Escherichia coli MX203 selection strain carrying a phaB plasmid at increasing IPTG doses, with an empty-vector control

MX203 is an engineered E. coli selection strain in which growth is tied to the reoxidation of NADPH by a heterologous reductase. In the study, glucose supplies reducing power while co-fed acetate supplies extra acetyl-CoA. PhaB is an NADPH-dependent acetoacetyl-CoA reductase that makes 3-hydroxybutyryl-CoA on the route to 3-hydroxybutyrate. Cultures carried the phaB plasmid uninduced or induced with 0.05 or 0.5 mM IPTG, and an empty-vector strain served as the baseline.

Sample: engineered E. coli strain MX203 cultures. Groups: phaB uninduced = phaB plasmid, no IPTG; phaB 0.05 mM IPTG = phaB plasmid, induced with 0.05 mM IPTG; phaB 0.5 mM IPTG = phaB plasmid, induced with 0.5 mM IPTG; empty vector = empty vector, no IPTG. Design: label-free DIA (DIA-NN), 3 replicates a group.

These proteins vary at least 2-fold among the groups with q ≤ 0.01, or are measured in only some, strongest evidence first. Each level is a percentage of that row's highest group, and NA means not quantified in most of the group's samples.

gene	phaB uninduced	phaB 0.05 mM IPTG	phaB 0.5 mM IPTG	empty vector
atoB	2	49	100	<1
yqhD	84	10	1	100
dkgA	100	18	4	96
zinT	100	80	2	67
ompW	39	100	67	2
gmd	80	<1	NA	100
gadA	30	60	100	12
trpE	100	27	14	43
gadC	41	67	100	8
thiG	43	4	16	100
ugd	50	23	6	100
trpGD	100	32	14	34
manB	76	5	NA	100
gldA	17	74	100	9
glcE	74	5	NA	100
prpB	100	1	NA	10
trpC	100	41	20	45
znuA	95	66	20	100
aroF	58	19	18	100
uspF	31	68	100	20
rpoS	63	100	24	6
trpB	100	43	24	55
fcl	75	8	NA	100
yodD	44	100	28	8
asnB	57	100	97	30
rnpA	94	11	100	75
hdeB	28	90	100	13
metB	32	33	100	38
manC	73	15	NA	100
trhP	21	19	10	100
djlA	16	77	100	17
yciF	100	15	4	54
wza	100	14	NA	92
arnB	12	40	100	12
avtA	23	29	13	100
metAS	38	31	97	100
ydcH	20	100	52	8
mcbA	46	100	5	NA
deaD	47	100	19	6
gltI	44	99	100	39
rutC	100	65	23	32
cycA	97	32	18	100
cydA	40	100	86	30
glcD	100	19	NA	88
ade	9	NA	100	NA
ygiW	47	100	77	28
flu	68	8	7	100
nadB	54	20	22	100
nadA	69	NA	8	100
narG	31	71	100	30
amtB	63	100	64	22
ydfZ	20	61	100	12
gatD	44	70	100	24
thiF	100	30	17	78
yghA	100	42	32	95
ydcI	100	15	NA	87
tyrA	79	49	40	100
galE	76	57	22	100
cysN	21	76	25	100
rpmE	26	61	100	31
nikA	NA	15	100	NA
ysgA	100	30	30	61
metL	34	34	100	59
metK	56	41	80	100
katG	39	70	100	39
trkA	100	55	21	81
argC	32	25	100	38
glnA	69	97	100	47
thiC	39	30	56	100
rutB	100	68	31	31
dhaM	38	31	34	100
iadA	42	100	82	24
gdhA	40	53	68	100
fur	32	75	100	36
pykA	53	89	100	44
glnP	73	100	34	21
groES	60	98	100	40
cspG	17	35	100	NA
argF	22	24	100	70
msyB	100	95	75	29
glnK	94	100	83	39
lpp	55	100	49	25
yccJ	53	100	87	29
pliG	100	89	38	84
clpB	53	65	100	42
ynfB	46	100	63	29
potA	90	36	33	100
trpA	100	59	36	54
mhpR	61	14	NA	100
pyrB	44	79	100	95
glgB	73	88	100	43
uspG	46	100	72	28
narH	55	82	100	34
yfcZ	44	44	100	30
ackA	49	90	100	46
yecA	49	100	92	16
htpG	61	67	100	45
ybaY	100	60	44	75
ygiM	87	72	26	100
glnH	54	100	66	49
ahpF	23	44	53	100
fbp	100	46	36	70
adhP	41	57	100	52
dadA	86	31	40	100
ybeD	20	100	57	47
wzc	93	20	25	100
ybiV	31	27	26	100
yggS	38	29	79	100
thiE	100	46	47	99
gatZ	71	92	100	50
astC	100	38	18	32
ybdL	23	21	68	100
purK	86	31	43	100
ytfQ	100	70	37	97
prpD	100	NA	NA	22
cbpA	42	58	100	35
ydeJ	96	22	67	100
arnA	NA	28	100	NA
argI	51	49	100	66
yncE	74	28	30	100
ylaC	52	25	NA	100
ycaR	55	100	96	27
pyrI	32	65	100	87
dksA	59	91	100	43
yfhM	100	80	38	47
cspA	58	100	71	31
aidB	62	64	100	30
ftsZ	70	55	47	100
otsA	96	54	49	100
slp	66	84	100	34
yejM	84	37	30	100
spy	100	93	34	43
yebV	80	100	45	33
ftnA	52	100	93	35
hisA	51	28	49	100
acpP	63	100	64	30
maoP	73	100	77	34
purF	33	44	100	72
ompC	81	100	84	47
ahr	56	100	85	28
yegP	71	82	100	33
otsB	70	41	46	100
ycdX	42	92	100	44
gltL	47	100	81	37
rluC	43	35	48	100
pstS	37	88	100	39
ybeL	47	100	93	31
proX	94	51	39	100
malZ	85	35	NA	100
murE	83	59	49	100
nemA	100	85	78	36
ilvA	38	44	100	80
asnA	37	91	69	100
yibT	77	100	86	36
ubiK	84	100	96	34
relA	100	68	41	61
nrdA	42	53	71	100
livK	48	100	86	81
hinT	65	100	81	37
narY	59	100	89	36
pncB	56	45	51	100
hslV	45	75	100	46
argA	48	59	100	65
ykgM	100	53	NA	92
manA	97	61	49	100
yggL	70	90	100	49
xseB	75	100	73	41
aroB	51	100	92	50
cysD	45	57	NA	100
cspE	56	100	44	56
malK	64	100	59	48
yaiA	91	100	75	47
sbp	100	44	52	87
pyrG	49	100	77	58
treF	84	100	49	64
znuC	98	45	NA	100
gpmI	44	62	78	100
mnaT	71	68	100	49
thrB	46	91	100	50
wcaK	70	NA	NA	100

The thiolase AtoB, which makes the acetoacetyl-CoA that PhaB reduces, rises with IPTG dose and is barely detected with the empty vector, so it is probably expressed from the same plasmid. In induced cultures the native NADPH-dependent reductases YqhD and DkgA drop sharply, which fits a heterologous reductase taking over NADPH reoxidation. The colanic acid enzymes Gmd, ManB, ManC and Fcl fall to low or undetected levels, while the acid-stress proteins GadA, GadC and HdeB peak at the highest dose.